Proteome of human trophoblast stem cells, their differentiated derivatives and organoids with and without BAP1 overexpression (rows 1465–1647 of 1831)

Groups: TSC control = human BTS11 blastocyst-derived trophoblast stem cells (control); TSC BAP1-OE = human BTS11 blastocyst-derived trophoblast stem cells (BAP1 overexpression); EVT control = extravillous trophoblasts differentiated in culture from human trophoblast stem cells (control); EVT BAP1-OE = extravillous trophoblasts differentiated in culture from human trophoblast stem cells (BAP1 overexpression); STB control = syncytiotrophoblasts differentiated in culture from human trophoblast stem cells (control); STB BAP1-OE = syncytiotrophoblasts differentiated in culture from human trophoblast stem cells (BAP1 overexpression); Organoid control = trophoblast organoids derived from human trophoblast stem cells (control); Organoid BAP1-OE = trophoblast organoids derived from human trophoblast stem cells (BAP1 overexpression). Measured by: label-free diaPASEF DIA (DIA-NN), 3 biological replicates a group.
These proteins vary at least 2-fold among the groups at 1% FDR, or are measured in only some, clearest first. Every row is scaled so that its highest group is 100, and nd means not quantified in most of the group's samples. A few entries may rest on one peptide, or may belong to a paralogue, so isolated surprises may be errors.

symbol	description	TSC control	TSC BAP1-OE	EVT control	EVT BAP1-OE	STB control	STB BAP1-OE	Organoid control	Organoid BAP1-OE
ABCB6	ATP-binding cassette sub-family B member 6	77	56	67	55	100	62	54	43
KDSR	3-ketodihydrosphingosine reductase	42	41	79	72	78	94	93	100
CIRBP	Cold-inducible RNA-binding protein	82	83	100	87	43	44	58	50
HNRNPL	Heterogeneous nuclear ribonucleoprotein L	85	87	51	48	53	57	100	99
CD276	CD276 antigen	55	53	100	88	47	81	70	61
CISD2	CDGSH iron-sulfur domain-containing protein 2	46	39	60	47	53	54	86	100
TMPPE	Transmembrane protein with metallophosphoesterase domain	76	72	96	100	46	71	68	64
MX1	Interferon-induced GTP-binding protein Mx1	nd	nd	79	33	nd	nd	nd	100
PARN	Poly(A)-specific ribonuclease PARN	100	72	68	56	78	58	70	49
SEC23A/SEC23B	Protein transport protein Sec23A	51	49	67	77	100	75	70	67
CSTB	Cystatin-B	46	74	60	70	47	73	74	100
CRELD1	Protein disulfide isomerase CRELD1	45	nd	92	100	76	nd	70	71
ELF1	ETS-related transcription factor Elf-1	70	72	42	68	48	55	98	100
GEMIN2	Gem-associated protein 2	87	100	45	49	47	53	61	43
PTDSS2	Phosphatidylserine synthase 2	49	60	65	58	100	65	55	50
ARMC10	Armadillo repeat-containing protein 10	57	44	85	90	nd	70	80	100
EMD	Emerin	100	90	47	52	76	64	75	80
PDE12	2',5'-phosphodiesterase 12	100	92	50	56	58	58	66	71
LRATD2	Protein LRATD2	nd	35	nd	56	nd	nd	40	100
KRAS	GTPase KRas	61	49	89	87	100	87	77	79
PHPT1	14 kDa phosphohistidine phosphatase	47	58	93	100	69	54	79	96
TOR2A	Prosalusin	40	nd	77	52	100	67	54	34
CHD1/CHD2/CHD9/…	Chromodomain-helicase-DNA-binding protein 1	100	98	35	47	57	41	81	83
RRM2/RRM2B	Ribonucleoside-diphosphate reductase subunit M2	100	97	68	83	50	77	75	86
TJP3	Tight junction protein ZO-3	58	48	58	56	64	61	98	100
SORBS1	Sorbin and SH3 domain-containing protein 1	nd	nd	60	53	100	71	26	nd
HNRNPCL1/HNRNPC/HNRNPCL2/…	Heterogeneous nuclear ribonucleoprotein C-like 1	100	80	36	33	40	40	98	95
ADD1	Alpha-adducin	90	93	69	96	45	75	98	100
FANCD2	Fanconi anemia group D2 protein	89	100	nd	nd	nd	nd	nd	40
GALNT6	Polypeptide N-acetylgalactosaminyltransferase 6	37	nd	53	76	61	100	69	84
ZNRD2	Protein ZNRD2	49	62	51	58	100	76	56	47
CAV3/CAV1	Caveolin-3	67	58	63	53	nd	39	100	78
CXorf38	Uncharacterized protein CXorf38	88	65	50	86	nd	88	96	100
MCAT	Malonyl-CoA-acyl carrier protein transacylase, mitochondrial	100	80	47	45	70	58	60	62
PEX16	Peroxisomal membrane protein PEX16	99	100	55	71	88	80	65	48
CAMSAP2	Calmodulin-regulated spectrin-associated protein 2	67	68	72	56	100	95	67	49
DBT	Lipoamide acyltransferase component of branched-chain alpha-keto acid dehydrogenase complex, mitochondrial	80	65	100	94	70	44	70	63
BAZ2A	Bromodomain adjacent to zinc finger domain protein 2A	97	93	40	39	65	nd	100	83
TDG	G/T mismatch-specific thymine DNA glycosylase	45	53	57	56	100	nd	nd	nd
MRTFA/MRTFB	Myocardin-related transcription factor A	92	89	43	nd	nd	nd	100	67
TST	Thiosulfate sulfurtransferase	72	48	47	66	51	60	94	100
ANXA13/ANXA11	Annexin A13	71	76	58	71	34	54	93	100
SULT1A3/SULT1A4/SULT1A1/…	Sulfotransferase 1A3	69	100	65	71	nd	50	nd	nd
CEBPZ	CCAAT/enhancer-binding protein zeta	100	96	64	47	66	57	90	83
RIF1	Telomere-associated protein RIF1	95	100	46	42	nd	nd	57	65
DNM2/DNM1	Dynamin-2	57	71	92	100	69	78	54	41
SLC25A1	Tricarboxylate transport protein, mitochondrial	60	46	100	88	55	58	64	67
HNRNPUL2	Heterogeneous nuclear ribonucleoprotein U-like protein 2	67	58	54	59	54	41	100	99
PCCA	Propionyl-CoA carboxylase alpha chain, mitochondrial	78	49	100	84	59	57	81	65
PARD6B	Partitioning defective 6 homolog beta	95	100	47	66	70	88	87	94
DDR1/DDR2	Epithelial discoidin domain-containing receptor 1	nd	nd	45	57	nd	nd	100	88
AMFR	E3 ubiquitin-protein ligase AMFR	84	100	49	55	57	nd	nd	39
RNPS1	RNA-binding protein with serine-rich domain 1	100	91	46	40	43	44	75	79
RRP1	Ribosomal RNA processing protein 1 homolog A	77	100	41	nd	63	47	80	83
RPS28	Small ribosomal subunit protein eS28	100	94	36	39	52	55	59	57
TMEM41B	Transmembrane protein 41B	47	54	78	64	100	73	56	48
MYL6B/MYL6	Myosin light chain 6B	59	53	83	100	40	89	69	95
FBXO6	F-box only protein 6	39	49	nd	47	nd	57	54	100
SLC39A1	Zinc transporter ZIP1	94	84	50	52	45	72	84	100
EVA1B	Protein eva-1 homolog B	nd	nd	48	38	100	nd	nd	nd
RNASEH2C	Ribonuclease H2 subunit C	100	91	nd	39	nd	nd	49	46
NOL11	Nucleolar protein 11	100	96	44	40	64	46	68	65
NEK7	Serine/threonine-protein kinase Nek7	46	54	78	95	72	100	64	85
MRPS6	Small ribosomal subunit protein bS6m	100	86	61	55	68	48	62	51
ASAH1	Acid ceramidase	56	79	78	100	82	82	49	58
LGALSL	Galectin-related protein	40	36	62	61	43	43	91	100
PTEN	Phosphatidylinositol 3,4,5-trisphosphate 3-phosphatase and dual-specificity protein phosphatase PTEN	49	nd	93	100	82	nd	nd	nd
SIAE	Sialate O-acetylesterase	59	47	86	100	56	nd	85	95
MFAP1	Microfibrillar-associated protein 1	98	75	59	38	77	72	95	100
TEX30	Testis-expressed protein 30	55	64	54	46	100	76	47	nd
MIA2/CTAGE1	Melanoma inhibitory activity protein 2	52	46	84	77	100	70	69	84
KRTCAP2	Dolichyl-diphosphooligosaccharide--protein glycosyltransferase subunit KCP2	48	42	83	68	100	75	89	71
PRIM2	DNA primase large subunit	100	90	60	nd	nd	nd	61	42
PNMA5	Paraneoplastic antigen-like protein 5	48	nd	52	100	71	nd	50	88
RB1	Retinoblastoma-associated protein	100	92	48	59	nd	nd	59	54
MAN1B1	Endoplasmic reticulum mannosyl-oligosaccharide 1,2-alpha-mannosidase	49	nd	100	98	79	85	82	75
DEGS1	Sphingolipid delta(4)-desaturase DES1	86	92	43	78	68	75	100	96
SLC35A2	UDP-galactose translocator	47	60	66	88	100	69	65	68
CRYBG2	Beta/gamma crystallin domain-containing protein 2	51	61	46	76	61	96	94	100
TTI2	TELO2-interacting protein 2	100	80	44	50	52	65	46	54
ERBIN	Erbin	55	43	72	73	59	nd	97	100
FKBP1A	Peptidyl-prolyl cis-trans isomerase FKBP1A	44	49	50	57	56	72	64	100
GAMT	Guanidinoacetate N-methyltransferase	100	100	69	83	42	68	73	52
GNL3	Guanine nucleotide-binding protein-like 3	100	96	63	47	78	62	65	61
SPR	Sepiapterin reductase	56	53	80	100	50	84	70	74
NAT10	RNA cytidine acetyltransferase	100	86	50	43	68	53	85	77
CHMP3	Charged multivesicular body protein 3	46	54	78	100	nd	75	59	67
SPTAN1	Spectrin alpha chain, non-erythrocytic 1	63	71	58	100	41	97	93	97
ACSF2	Medium-chain acyl-CoA ligase ACSF2, mitochondrial	83	56	97	82	70	46	100	89
CYB561D2	Transmembrane reductase CYB561D2	nd	42	100	75	74	90	70	84
SH3GL3	Endophilin-A3	48	56	60	100	nd	nd	50	51
MOB1B/MOB1A	MOB kinase activator 1B	100	85	77	85	43	64	79	87
C4A/C4B	Complement C4-A	nd	nd	nd	nd	21	100	nd	nd
HNRNPA2B1	Heterogeneous nuclear ribonucleoproteins A2/B1	94	95	39	39	38	45	93	100
SPRY4	Protein sprouty homolog 4	49	58	63	63	nd	100	88	100
DDX43	Probable ATP-dependent RNA helicase DDX43	64	100	nd	nd	nd	nd	44	57
MT-ATP6	ATP synthase F(0) complex subunit a	61	47	100	89	73	68	85	72
MTMR9	Myotubularin-related protein 9	85	100	57	70	55	92	48	50
HEATR1	HEAT repeat-containing protein 1	97	100	48	39	64	48	69	60
BET1L	BET1-like protein	43	41	81	80	100	72	64	75
BACC1	BPTF-associated chromatin complex component 1	nd	nd	100	44	nd	nd	89	67
LPCAT4	Lysophospholipid acyltransferase LPCAT4	44	nd	58	62	nd	nd	94	100
TRMU	Mitochondrial tRNA-specific 2-thiouridylase 1	100	96	48	61	72	93	54	54
CDKL5/PRKD3/CDKL1/…	Cyclin-dependent kinase-like 5	87	81	39	45	nd	47	100	96
PLCD1	1-phosphatidylinositol 4,5-bisphosphate phosphodiesterase delta-1	86	100	47	71	nd	45	58	57
CRNKL1	Crooked neck-like protein 1	100	88	56	55	49	57	78	83
DCTD	Deoxycytidylate deaminase	65	72	70	100	40	75	57	68
KIAA1143	Uncharacterized protein KIAA1143	91	100	nd	nd	nd	nd	39	47
HDHD5	Haloacid dehalogenase-like hydrolase domain-containing 5	89	74	87	73	100	48	64	56
EPB41L5	Band 4.1-like protein 5	55	60	52	55	49	55	66	100
ATAD3B/ATAD3A/ATAD3C	ATPase family AAA domain-containing protein 3B	82	100	56	49	74	58	63	56
DHX16	Pre-mRNA-splicing factor ATP-dependent RNA helicase DHX16	94	100	65	48	81	84	79	81
KCTD5	BTB/POZ domain-containing protein KCTD5	69	66	37	57	82	100	48	64
PHAF1	Phagosome assembly factor 1	50	45	86	100	69	nd	63	48
H1-5	Histone H1.5	69	63	64	54	47	41	92	100
OPHN1	Oligophrenin-1	nd	nd	90	81	100	nd	83	41
MECR	Enoyl-[acyl-carrier-protein] reductase, mitochondrial	73	49	81	78	59	50	85	100
YIPF2	Protein YIPF2	nd	39	87	51	100	nd	61	55
OSBPL8	Oxysterol-binding protein-related protein 8	66	70	44	61	68	61	74	100
HSPA1A/HSPA1B/HSPA8/…	Heat shock 70 kDa protein 1A	51	68	57	58	66	100	44	38
NOP16	Nucleolar protein 16	100	88	54	45	60	43	85	92
TEX264	Testis-expressed protein 264	63	61	74	70	100	60	49	55
GSTA1/GSTA2/GSTA3/…	Glutathione S-transferase A1	nd	nd	nd	32	100	28	nd	nd
GLTP	Glycolipid transfer protein	41	nd	60	63	100	91	nd	46
ACOT7	Cytosolic acyl coenzyme A thioester hydrolase	72	83	47	56	70	100	80	97
PSG4	Pregnancy-specific beta-1-glycoprotein 4	nd	nd	65	69	83	46	56	100
GPAT3	Glycerol-3-phosphate acyltransferase 3	48	87	nd	nd	72	100	47	74
TMED5	Transmembrane emp24 domain-containing protein 5	50	41	100	65	90	58	83	76
NOP58	Nucleolar protein 58	100	89	50	37	60	45	91	96
PDCD11	Protein RRP5 homolog	100	93	42	44	43	45	71	66
FAR1	Fatty acyl-CoA reductase 1	93	100	nd	nd	73	67	46	43
TIMM8B	Mitochondrial import inner membrane translocase subunit Tim8 B	100	82	54	49	75	nd	42	39
NGDN	Neuroguidin	99	79	63	61	65	44	100	94
EPB41L2/EPB41L1/EPB41L3	Band 4.1-like protein 2	60	42	82	86	100	92	86	72
RPS23	Small ribosomal subunit protein uS12	100	76	52	50	75	54	75	65
HMCES	Abasic site processing protein HMCES	100	91	69	57	41	nd	83	65
MYPN/PALLD	Myopalladin	67	78	56	72	47	100	66	96
PES1	Pescadillo homolog	94	100	47	39	77	49	71	72
AASS	Alpha-aminoadipic semialdehyde synthase, mitochondrial	79	62	100	85	62	62	74	48
ATP13A3	Polyamine-transporting ATPase 13A3	49	nd	84	100	73	80	63	43
NECAP1	Adaptin ear-binding coat-associated protein 1	98	100	nd	63	nd	nd	48	49
NOTCH2NLB/NOTCH2NLC/NOTCH2/…	Notch homolog 2 N-terminal-like protein B	37	48	97	93	100	53	43	42
SRFBP1	Serum response factor-binding protein 1	83	100	48	48	nd	nd	nd	51
ZYX	Zyxin	46	79	40	66	44	100	83	93
ATP5MF	ATP synthase F(0) complex subunit f, mitochondrial	47	41	77	77	83	53	93	100
MRPL20	Large ribosomal subunit protein bL20m	83	79	100	67	70	58	60	45
ATP6V0A4	V-type proton ATPase 116 kDa subunit a 4	nd	nd	nd	nd	100	nd	45	47
SHPRH	E3 ubiquitin-protein ligase SHPRH	73	nd	75	59	100	nd	52	41
OXSM	3-oxoacyl-[acyl-carrier-protein] synthase, mitochondrial	45	47	100	75	70	nd	71	63
CHML	Rab proteins geranylgeranyltransferase component A 2	98	100	74	83	nd	nd	43	nd
TUBAL3/TUBA3C/TUBA3D/…	Tubulin alpha chain-like 3	81	100	56	57	45	44	51	49
ITIH5	Inter-alpha-trypsin inhibitor heavy chain H5	62	54	48	62	nd	nd	100	68
PLRG1	Pleiotropic regulator 1	81	73	56	50	74	51	85	100
RHOC/RHOA	Rho-related GTP-binding protein RhoC	58	48	73	70	63	69	88	100
TIMM23/TIMM23B	Mitochondrial import inner membrane translocase subunit Tim23	97	100	67	65	70	49	56	64
PYGO2	Pygopus homolog 2	39	53	65	42	79	nd	100	85
NSUN5	28S rRNA (cytosine-C(5))-methyltransferase	82	94	49	52	57	100	56	70
NANP	N-acylneuraminate-9-phosphatase	100	79	48	56	nd	nd	53	60
SVIP	Small VCP/p97-interacting protein	85	100	48	55	64	53	nd	52
FRYL	Protein furry homolog-like	65	78	89	100	nd	49	68	75
RAB17	Ras-related protein Rab-17	53	47	48	nd	100	73	34	nd
SSH3	Protein phosphatase Slingshot homolog 3	nd	nd	66	100	nd	nd	49	61
DAPK1	Death-associated protein kinase 1	nd	100	75	88	nd	nd	nd	44
NELFA	Negative elongation factor A	100	98	55	56	49	nd	85	91
DDX11L8/DDX12P	Putative ATP-dependent DNA helicase DDX11-like protein 8	100	99	nd	nd	nd	nd	nd	45
VWA1	von Willebrand factor A domain-containing protein 1	52	42	nd	51	nd	nd	100	76
MFSD1	Lysosomal dipeptide transporter MFSD1	51	nd	48	42	100	nd	nd	nd
TXN2	Thioredoxin, mitochondrial	100	87	96	48	nd	nd	48	75
WDR89	WD repeat-containing protein 89	74	71	72	65	100	nd	51	41
ELL	RNA polymerase II elongation factor ELL	44	50	81	64	94	100	69	67
RTF2	Replication termination factor 2	89	100	52	47	69	63	43	45
TSR1	Pre-rRNA-processing protein TSR1 homolog	100	88	56	50	72	61	81	77
NUFIP2	FMR1-interacting protein NUFIP2	59	59	58	54	100	87	50	51
LMCD1	LIM and cysteine-rich domains protein 1	63	49	47	82	61	100	83	86
KIF1B	Kinesin-like protein KIF1B	93	100	65	91	49	nd	88	77
NOL6	Nucleolar protein 6	100	80	49	44	52	49	76	72
ACSL3	Fatty acid CoA ligase Acsl3	61	44	55	71	100	95	63	72
THYN1	Thymocyte nuclear protein 1	88	100	49	59	nd	nd	52	49
GABARAPL1	Gamma-aminobutyric acid receptor-associated protein-like 1	59	46	76	76	73	98	99	100
TRIR	Telomerase RNA component interacting RNase	100	84	53	46	55	58	67	60
CD44	CD44 antigen	nd	nd	nd	nd	nd	nd	49	100
SLC30A5	Proton-coupled zinc antiporter SLC30A5	41	47	93	62	100	nd	67	76
ACIN1	Apoptotic chromatin condensation inducer in the nucleus	94	93	55	48	66	60	94	100